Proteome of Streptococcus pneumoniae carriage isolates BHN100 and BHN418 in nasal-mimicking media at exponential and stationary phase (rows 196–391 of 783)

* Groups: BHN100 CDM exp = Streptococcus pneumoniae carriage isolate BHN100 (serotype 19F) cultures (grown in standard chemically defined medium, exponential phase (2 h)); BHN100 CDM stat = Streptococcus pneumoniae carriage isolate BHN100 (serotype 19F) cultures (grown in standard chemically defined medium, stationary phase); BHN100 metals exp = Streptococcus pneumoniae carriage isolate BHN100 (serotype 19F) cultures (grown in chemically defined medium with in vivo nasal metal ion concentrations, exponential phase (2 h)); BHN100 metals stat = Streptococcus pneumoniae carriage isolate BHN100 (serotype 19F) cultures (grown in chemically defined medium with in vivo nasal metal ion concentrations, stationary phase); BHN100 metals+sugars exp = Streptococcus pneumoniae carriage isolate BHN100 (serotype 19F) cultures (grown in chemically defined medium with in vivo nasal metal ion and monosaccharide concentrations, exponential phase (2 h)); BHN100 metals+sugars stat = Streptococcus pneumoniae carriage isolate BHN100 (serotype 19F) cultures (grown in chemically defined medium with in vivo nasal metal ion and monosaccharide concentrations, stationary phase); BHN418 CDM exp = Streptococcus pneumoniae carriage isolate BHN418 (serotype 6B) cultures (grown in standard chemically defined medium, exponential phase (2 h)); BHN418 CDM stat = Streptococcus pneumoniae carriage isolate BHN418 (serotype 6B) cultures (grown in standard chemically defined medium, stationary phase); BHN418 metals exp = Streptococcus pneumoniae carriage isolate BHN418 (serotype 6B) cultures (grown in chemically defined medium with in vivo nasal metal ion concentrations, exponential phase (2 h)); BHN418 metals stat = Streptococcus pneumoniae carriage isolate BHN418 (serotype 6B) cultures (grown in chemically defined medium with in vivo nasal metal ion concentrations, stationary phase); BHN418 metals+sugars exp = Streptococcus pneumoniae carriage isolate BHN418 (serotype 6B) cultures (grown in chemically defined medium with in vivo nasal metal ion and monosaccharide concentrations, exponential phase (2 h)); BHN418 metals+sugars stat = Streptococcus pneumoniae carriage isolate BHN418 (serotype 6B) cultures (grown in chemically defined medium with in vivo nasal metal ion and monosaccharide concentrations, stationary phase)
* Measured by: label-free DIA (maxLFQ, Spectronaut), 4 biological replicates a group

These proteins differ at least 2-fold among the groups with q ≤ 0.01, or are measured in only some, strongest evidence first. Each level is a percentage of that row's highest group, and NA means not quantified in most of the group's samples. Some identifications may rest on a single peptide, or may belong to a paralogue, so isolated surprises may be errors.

id,description,BHN100 CDM exp,BHN100 CDM stat,BHN100 metals exp,BHN100 metals stat,BHN100 metals+sugars exp,BHN100 metals+sugars stat,BHN418 CDM exp,BHN418 CDM stat,BHN418 metals exp,BHN418 metals stat,BHN418 metals+sugars exp,BHN418 metals+sugars stat
BHN100_02063,Phosphate import ATP-binding protein PstB 3,7,12,32,100,18,13,9,9,22,25,22,14
BHN100_01308,putative ABC transporter ATP-binding protein YknY,8,11,12,7,10,29,19,16,17,10,13,100
BHN100_01766,GMP reductase,41,24,42,23,30,29,100,43,69,75,67,62
BHN100_00047,Unsaturated chondroitin disaccharide hydrolase,1,8,8,6,19,12,9,9,12,16,28,100
BHN100_01309,hypothetical protein,7,10,10,8,18,60,7,13,16,12,17,100
BHN100_00495,UTP--glucose-1-phosphate uridylyltransferase,33,36,28,29,25,24,91,85,60,100,65,48
BHN100_00660,Oligopeptide-binding protein SarA,95,48,77,44,20,27,88,69,80,100,49,52
BHN100_01426,Thioredoxin,20,19,33,19,16,48,22,27,21,20,16,100
BHN100_02083,Immunoglobulin A1 protease,71,77,52,61,100,86,14,17,23,27,19,34
BHN100_01675,DegV domain-containing protein,47,72,46,35,9,9,100,77,65,38,9,9
BHN100_01378,Primosomal protein DnaI,100,100,26,92,93,75,8,14,14,11,15,13
BHN100_00400,hypothetical protein,15,54,19,56,34,100,6,51,12,76,34,57
BHN100_00498,Ribulose-5-phosphate reductase,12,15,16,16,16,15,37,44,34,100,45,41
BHN418_00575,hypothetical protein,3,8,12,11,21,6,58,100,43,59,30,46
BHN100_00170,Disulfide-bond oxidoreductase YghU,64,29,100,35,60,42,52,23,53,26,35,21
BHN100_01804,Glutaredoxin-like protein NrdH,72,38,34,63,59,12,65,40,100,16,73,26
BHN100_00036,hypothetical protein,15,48,19,25,100,98,10,23,14,28,55,45
BHN100_00558,Phosphoenolpyruvate-dependent phosphotransferase system,100,38,62,36,71,39,3,9,15,8,6,4
BHN100_01357,hypothetical protein,2,18,19,20,29,100,9,13,16,13,12,47
BHN100_00555,hypothetical protein,14,100,9,57,28,38,26,7,2,12,12,21
BHN100_02027,Acetolactate synthase large subunit,100,47,64,59,64,70,59,20,64,28,72,42
BHN100_00972,Ferredoxin--NAD(P)(+) reductase (naphthalene dioxygenase/salicylate 5-hydroxylase ferredoxin-specific),16,19,21,41,11,9,67,37,91,100,30,21
BHN100_01425,hypothetical protein,13,29,20,30,20,52,26,46,22,44,18,100
BHN100_00242,ABC transporter ATP-binding protein NatA,8,16,8,12,15,91,8,17,11,19,19,100
BHN418_01913,Type-2 restriction enzyme DpnII,7,19,5,6,37,16,71,100,22,74,83,65
BHN100_00722,Thioredoxin reductase,53,69,73,81,41,100,38,33,36,32,23,53
BHN100_01157,Putative endo-beta-N-acetylglucosaminidase,64,68,71,67,100,80,10,23,27,18,20,31
BHN100_00751,Putative phosphoserine phosphatase 2,59,61,55,68,100,77,22,13,22,14,28,12
BHN100_01681,"Leucine-, isoleucine-, valine-, threonine-, and alanine-binding protein",100,38,97,55,51,40,83,30,89,41,77,36
BHN100_01444,hypothetical protein,48,17,100,13,19,5,70,10,47,9,15,9
BHN100_01031,putative ABC transporter ATP-binding protein,64,100,82,67,36,57,57,93,46,42,24,26
BHN100_00553,hypothetical protein,100,86,70,59,61,81,46,23,17,19,20,25
BHN100_00139,V-type sodium ATPase subunit D,2,11,4,17,21,100,11,21,8,14,19,23
BHN100_01455,Putative NrdI-like protein,17,50,15,50,39,55,30,100,38,91,34,48
BHN100_02082,4-alpha-glucanotransferase,14,14,22,15,63,100,20,15,16,25,82,93
BHN418_00371,hypothetical protein,5,35,9,22,19,36,27,74,65,100,79,84
BHN100_02008,3-oxoacyl-[acyl-carrier-protein] reductase FabG,75,100,41,89,16,17,49,98,46,93,15,17
BHN100_00758,putative S-adenosyl-L-methionine-dependent methyltransferase TehB,11,10,10,15,19,14,51,100,55,37,70,47
BHN100_00848,Vitamin B12 import ATP-binding protein BtuD,7,27,13,25,40,96,13,33,39,42,51,100
BHN100_00820,Choline transport ATP-binding protein OpuBA,85,83,51,100,63,92,25,35,32,64,33,68
BHN100_00016,Autolysin,24,67,11,62,39,100,8,15,8,13,10,14
BHN100_01428,Aquaporin Z 2,61,100,51,60,17,25,6,15,4,9,9,7
BHN100_00625,Accessory gene regulator protein A,33,40,48,48,24,43,97,100,78,72,72,75
BHN100_00772,Lactoylglutathione lyase,53,21,74,23,40,23,100,41,70,19,41,30
BHN100_01460,"6,7-dimethyl-8-ribityllumazine synthase",21,45,56,79,100,70,9,7,12,13,21,12
BHN100_02014,Acetyl-coenzyme A carboxylase carboxyl transferase subunit alpha,79,94,70,70,20,19,47,100,45,66,21,20
BHN418_00352,Coenzyme A biosynthesis bifunctional protein CoaBC,6,13,13,12,9,9,11,73,10,100,18,22
BHN100_00298,Sensor histidine kinase YehU,12,25,11,33,25,36,70,80,55,100,84,96
BHN100_01901,Chromosome partition protein Smc,3,4,13,5,18,100,15,7,18,7,11,11
BHN100_00526,Flavodoxin,65,51,100,52,44,47,9,60,36,36,28,22
BHN100_00686,Glutamine transport ATP-binding protein GlnQ,58,62,59,44,20,20,71,100,34,32,22,26
BHN100_01111,hypothetical protein,29,44,12,67,100,77,15,78,42,61,57,39
BHN100_01107,Serine protease Do-like HtrA,62,43,75,28,21,25,100,35,47,74,20,21
BHN100_01906,hypothetical protein,54,100,15,86,85,56,4,8,4,22,12,15
BHN100_01485,Uridine kinase,13,17,29,23,13,10,19,100,27,52,12,16
BHN100_00841,putative multidrug resistance ABC transporter ATP-binding/permease protein YheH,39,45,40,41,34,26,100,81,72,72,66,57
BHN100_00512,hypothetical protein,71,67,100,53,24,34,82,62,52,38,23,33
BHN100_00812,Petrobactin import ATP-binding protein YclP,95,100,40,34,27,33,69,41,22,26,29,24
BHN100_01890,"L-serine dehydratase, beta chain",9,100,3,75,38,79,16,46,23,46,64,83
BHN100_01085,hypothetical protein,73,86,79,69,92,100,18,17,34,18,30,30
BHN100_01999,Serine--tRNA ligase,84,87,94,36,27,48,100,88,81,41,32,41
BHN418_01777,hypothetical protein,2,9,3,9,8,9,4,3,7,13,22,100
BHN100_00704,hypothetical protein,7,100,52,34,20,60,2,23,15,9,10,6
BHN100_00754,Foldase protein PrsA,76,36,100,29,34,23,93,34,52,37,31,27
BHN100_00019,DNA replication and repair protein RecF,22,100,38,99,31,86,7,15,8,21,9,14
BHN100_00712,Pyridoxal 5'-phosphate synthase subunit PdxS,100,74,44,45,38,24,86,59,50,48,41,33
BHN100_00770,"Dihydroorotate dehydrogenase B (NAD(+)), catalytic subunit",15,42,9,21,25,42,5,27,18,100,21,29
BHN100_00229,ABC transporter ATP-binding protein NatA,57,100,66,53,48,88,19,12,26,21,29,22
BHN100_02044,hypothetical protein,34,100,4,65,47,28,6,19,15,21,41,27
BHN100_00623,hypothetical protein,2,32,7,23,15,12,49,100,28,56,24,66
BHN100_01281,Small ribosomal subunit biogenesis GTPase RsgA,48,40,37,39,100,56,33,17,52,40,61,38
BHN100_01004,ATP-dependent RNA helicase CshA,100,37,44,38,70,23,96,37,93,32,90,30
BHN100_00925,hypothetical protein,18,13,3,15,42,37,16,29,31,29,29,100
BHN100_00058,hypothetical protein,22,28,45,100,26,36,20,18,16,13,13,18
BHN100_01138,hypothetical protein,20,38,9,27,42,100,11,32,29,20,29,58
BHN100_02088,Ribosome hibernation promotion factor,37,53,49,45,34,100,35,34,30,39,22,95
BHN100_01267,Putative universal stress protein,11,23,22,14,19,100,14,16,15,17,11,60
BHN100_01187,Serine hydroxymethyltransferase,82,78,85,58,26,43,100,94,51,48,32,41
BHN100_00579,Arginine transport system permease protein ArtQ,25,16,31,16,9,8,100,46,47,37,36,25
BHN100_01916,Amidophosphoribosyltransferase,30,26,25,36,49,45,29,23,49,95,100,60
BHN100_00840,putative multidrug resistance ABC transporter ATP-binding/permease protein YheI,41,41,55,48,33,26,100,73,87,87,61,57
BHN100_01184,hypothetical protein,64,61,100,37,31,42,59,23,26,78,17,24
BHN100_02077,hypothetical protein,75,63,69,100,29,57,14,36,35,58,50,39
BHN100_01672,HTH-type transcriptional activator mta,64,85,100,59,54,81,17,8,28,14,17,17
BHN100_01863,hypothetical protein,52,36,36,26,57,21,100,73,71,49,73,63
BHN100_00383,hypothetical protein,21,30,4,59,100,40,15,18,27,21,39,14
BHN100_01839,hypothetical protein,12,54,4,57,23,29,10,58,24,100,49,46
BHN100_00821,hypothetical protein,68,75,100,76,55,86,28,37,37,50,27,52
BHN100_00410,5-methylthioadenosine/S-adenosylhomocysteine deaminase,79,87,100,67,30,44,88,94,65,42,25,38
BHN100_00687,Arginine-binding extracellular protein ArtP,63,88,72,57,23,34,70,100,48,45,31,44
BHN100_00322,hypothetical protein,100,87,47,77,55,63,28,10,15,19,18,38
BHN100_01857,"Acetoin:2,6-dichlorophenolindophenol oxidoreductase subunit alpha",77,42,17,53,81,100,27,54,31,26,99,98
BHN100_01277,hypothetical protein,37,63,39,100,53,59,15,32,30,35,40,39
BHN100_00942,6-phospho-beta-glucosidase GmuD,20,76,15,16,23,20,19,100,29,29,27,42
BHN100_01915,Phosphoribosylformylglycinamidine synthase,56,50,28,46,70,53,23,21,37,76,100,71
BHN100_00825,HTH-type transcriptional regulator AdhR,12,14,34,35,15,26,32,32,56,100,41,79
BHN100_00045,2-dehydro-3-deoxy-D-gluconate 5-dehydrogenase,4,18,11,10,12,14,57,8,7,48,11,100
BHN100_01036,DNA topoisomerase 4 subunit B,69,49,71,51,90,26,91,53,90,81,100,58
BHN100_00097,putative siderophore transport system ATP-binding protein YusV,24,30,5,28,87,43,10,100,42,11,88,52
BHN100_00196,Putative glutamine amidotransferase,61,70,73,74,83,100,20,31,41,51,55,61
BHN100_01048,Dihydroxy-acid dehydratase,45,41,50,41,24,31,48,45,43,100,35,33
BHN100_00520,hypothetical protein,5,21,9,24,100,37,23,19,14,27,53,34
BHN100_00514,Uracil permease,4,22,15,21,34,85,13,15,9,40,49,100
BHN100_01803,Ribonucleoside-diphosphate reductase subunit alpha 1,49,76,64,93,44,39,48,100,47,82,43,45
BHN418_01034,hypothetical protein,10,19,23,18,75,35,51,72,62,70,100,99
BHN418_01101,Putative endo-beta-N-acetylglucosaminidase,24,60,25,49,35,48,35,100,31,62,34,49
BHN100_01977,Autolysin,53,100,77,94,66,94,20,40,24,32,24,37
BHN418_00503,hypothetical protein,5,13,4,22,30,38,30,70,20,79,66,100
BHN418_00642,hypothetical protein,12,33,35,20,34,28,33,35,71,59,100,77
BHN100_00565,High-affinity zinc uptake system binding-protein ZnuA,47,50,57,20,47,42,57,100,79,50,70,80
BHN100_01934,Aldose 1-epimerase,20,15,26,13,40,100,22,20,22,16,25,77
BHN100_02041,"putative dTDP-4-dehydrorhamnose 3,5-epimerase",100,61,98,60,74,49,38,33,42,29,36,29
BHN100_01917,Phosphoribosylformylglycinamidine cyclo-ligase,32,47,18,52,55,52,26,27,44,81,100,72
BHN100_01659,Thiamine-phosphate synthase,31,100,9,80,18,86,10,37,7,24,34,52
BHN100_00818,Transcriptional regulator SlyA,60,75,100,85,53,85,23,28,31,37,27,46
BHN100_01646,NADP-specific glutamate dehydrogenase,64,37,100,38,54,55,83,31,76,33,54,57
BHN100_01802,Ribonucleoside-diphosphate reductase 2 subunit beta,59,83,39,90,54,44,33,100,33,90,51,49
BHN100_01602,hypothetical protein,86,96,58,100,29,44,33,8,15,27,20,29
BHN100_02033,hypothetical protein,57,46,83,41,20,27,100,69,48,45,30,40
BHN100_00535,Ribose-phosphate pyrophosphokinase,36,26,42,40,48,41,66,45,69,100,92,71
BHN100_01043,Pyrrolidone-carboxylate peptidase,68,35,72,33,27,28,100,37,84,34,44,33
BHN100_00530,putative protein YccU,53,53,60,48,38,100,50,24,28,22,17,30
BHN100_01473,hypothetical protein,63,71,6,63,100,52,15,28,23,40,34,33
BHN100_00983,Mycothiol acetyltransferase,79,69,95,100,91,90,40,19,45,46,64,38
BHN418_01784,hypothetical protein,4,31,8,15,9,28,46,33,48,100,60,100
BHN100_00802,Glutamate racemase,11,56,46,76,86,71,50,69,59,78,100,96
BHN100_01447,Succinyl-diaminopimelate desuccinylase,47,30,52,40,54,40,100,48,88,70,79,70
BHN100_01837,HTH-type transcriptional regulator HdfR,72,46,100,51,63,47,61,31,55,40,41,36
BHN100_00397,ABC transporter ATP-binding protein YxdL,70,97,28,70,27,100,15,65,18,95,21,64
BHN100_01195,4-hydroxy-tetrahydrodipicolinate synthase,68,43,89,40,31,41,100,40,75,33,50,46
BHN100_00642,Adenosyl-chloride synthase,12,48,3,97,69,71,21,37,31,82,100,69
BHN100_01881,hypothetical protein,37,68,52,34,44,100,15,57,32,99,41,64
BHN100_01075,hypothetical protein,18,20,11,30,37,9,10,18,15,100,28,15
BHN100_01997,hypothetical protein,43,15,21,30,15,14,74,17,100,73,22,18
BHN100_01079,Transcription-repair-coupling factor,26,25,34,40,77,28,35,50,74,66,100,68
BHN100_00560,Aminopeptidase N,71,52,100,56,65,62,59,31,64,47,52,52
BHN100_01235,Glucitol operon repressor,16,26,12,18,17,52,35,23,20,21,31,100
BHN100_01368,"Phospho-2-dehydro-3-deoxyheptonate aldolase, Phe-sensitive",59,82,62,56,33,40,83,100,53,47,45,54
BHN100_01471,Aminopeptidase YpdF,55,85,41,54,33,55,47,100,37,62,38,58
BHN100_01543,6-phospho-beta-glucosidase GmuD,40,74,6,90,54,100,75,67,40,62,76,70
BHN100_02028,Putative acetolactate synthase small subunit,100,39,39,41,33,26,49,10,50,18,46,29
BHN100_00067,hypothetical protein,47,70,19,100,7,12,42,56,17,88,13,11
BHN100_00304,Glucokinase,28,40,33,39,47,100,24,44,26,36,44,91
BHN100_01914,Phosphoribosylaminoimidazole-succinocarboxamide synthase,35,37,17,35,54,47,21,16,27,58,100,54
BHN100_00399,Protease 2,4,44,100,73,29,98,67,61,30,78,22,70
BHN100_02071,N-acetyldiaminopimelate deacetylase,55,83,45,61,30,62,61,100,36,48,26,47
BHN100_01548,putative sugar transferase EpsL,80,100,72,65,74,75,29,39,44,28,38,30
BHN100_02032,L-threonine dehydratase biosynthetic IlvA,100,53,91,72,73,75,90,35,95,57,95,63
BHN100_01367,"Phospho-2-dehydro-3-deoxyheptonate aldolase, Tyr-sensitive",60,85,76,50,38,42,74,100,52,46,39,47
BHN100_00219,putative peptidoglycan glycosyltransferase FtsW,60,60,4,64,38,62,96,79,24,100,72,59
BHN100_00426,hypothetical protein,83,62,53,43,20,53,91,100,44,50,33,43
BHN100_01794,Tagatose-6-phosphate kinase,38,27,30,18,34,100,38,30,28,39,33,74
BHN100_01263,Catabolite control protein A,55,51,87,39,39,100,71,52,52,55,32,92
BHN100_01265,L-asparaginase 2,13,60,5,100,86,68,9,27,7,30,40,33
BHN100_00740,Maltose regulon regulatory protein MalI,45,68,98,75,100,88,35,29,32,16,25,35
BHN100_01854,Dihydrolipoyl dehydrogenase,84,60,100,52,77,89,79,65,63,27,60,87
BHN100_00556,3-beta-hydroxycholanate 3-dehydrogenase (NAD(+)) 2,14,51,6,71,65,73,19,32,22,50,57,100
BHN418_00970,ADP-dependent (S)-NAD(P)H-hydrate dehydratase,30,36,32,30,24,29,78,100,65,81,49,58
BHN100_00448,Phosphate import ATP-binding protein PstB 3,72,100,64,40,51,39,75,77,55,48,54,35
BHN100_00412,putative ABC transporter ATP-binding protein,27,35,38,41,54,46,73,93,100,62,98,97
BHN100_02012,Biotin carboxylase,62,100,49,81,27,23,50,90,51,83,21,22
BHN100_01144,Arginine decarboxylase,46,49,24,42,100,81,34,35,43,29,63,59
BHN100_01686,Inosine-5'-monophosphate dehydrogenase,19,37,31,35,23,50,54,63,40,48,45,100
BHN100_01389,PTS system trehalose-specific EIIBC component,24,31,44,37,46,100,19,30,41,31,31,98
BHN100_00422,Regulatory protein MsrR,62,100,57,48,42,36,65,97,55,45,42,34
BHN100_02006,Nitronate monooxygenase,100,83,53,87,26,24,60,90,72,72,25,26
BHN100_01484,hypothetical protein,9,45,8,51,44,22,11,92,31,100,23,31
BHN100_00826,Alcohol dehydrogenase,23,28,50,55,30,42,32,39,53,89,57,100
BHN100_01446,D-methionine-binding lipoprotein MetQ,60,32,73,53,54,38,100,49,87,69,88,58
BHN100_02009,3-oxoacyl-[acyl-carrier-protein] synthase 2,74,79,86,61,23,21,58,100,69,69,25,25
BHN100_00768,hypothetical protein,68,37,41,44,82,30,83,40,60,46,100,27
BHN100_00463,Phosphatidylglycerol--prolipoprotein diacylglyceryl transferase,31,95,59,94,52,100,8,73,20,46,45,44
BHN100_00957,Cell division protein FtsL,82,34,74,50,93,25,100,37,68,48,93,17
BHN100_00503,Carbamoyl-phosphate synthase large chain,31,30,32,34,36,52,40,29,37,100,35,52
BHN100_02040,"dTDP-glucose 4,6-dehydratase",96,73,100,51,72,51,70,52,64,42,43,36
BHN100_00099,Phosphate acetyltransferase,33,37,23,30,32,100,35,30,25,32,32,69
BHN100_01041,hypothetical protein,100,82,50,62,37,27,74,94,57,74,84,53
BHN100_00435,Alpha-amylase,12,20,35,23,100,52,57,18,38,16,47,45
BHN100_00377,putative ABC transporter ATP-binding protein,25,32,28,22,24,58,86,100,69,75,52,79
BHN100_01923,N5-carboxyaminoimidazole ribonucleotide synthase,66,49,42,49,61,46,36,21,57,86,100,73
BHN100_01712,hypothetical protein,89,92,100,59,31,48,95,92,80,42,39,55
BHN100_00570,hypothetical protein,11,11,31,13,36,100,19,9,19,12,24,23
BHN100_00707,hypothetical protein,82,46,100,61,56,24,27,19,23,18,25,20
BHN100_02011,3-hydroxyacyl-[acyl-carrier-protein] dehydratase FabZ,81,83,49,68,20,19,58,100,46,87,26,24
BHN100_01411,Glycine/sarcosine N-methyltransferase,34,31,25,23,48,34,100,83,67,69,84,81
BHN100_02092,Cysteine synthase,32,15,23,21,11,12,38,26,97,100,15,15
BHN100_01851,H(+)/Cl(-) exchange transporter ClcA,72,25,67,57,85,42,42,20,86,60,100,66
BHN100_01531,Fructose-6-phosphate aldolase 1,15,59,24,43,25,82,14,44,22,49,28,100
BHN418_01778,hypothetical protein,11,14,18,16,30,18,77,100,63,70,100,100
BHN100_00746,ADP-ribose pyrophosphatase,65,36,100,40,48,50,88,35,68,47,58,51
BHN100_00741,hypothetical protein,13,52,17,36,89,71,13,40,65,81,100,85
BHN100_02000,hypothetical protein,8,20,53,46,100,53,50,43,38,72,66,54
BHN100_00921,Acetate kinase,42,41,40,53,43,100,40,43,44,48,42,85
BHN100_00055,hypothetical protein,69,82,100,73,49,59,35,31,53,37,42,47
BHN100_01730,Xaa-Pro dipeptidyl-peptidase,80,100,72,89,64,86,38,66,35,52,51,57
BHN100_01755,Inner membrane protein YbaN,5,37,100,50,36,5,35,53,51,31,41,13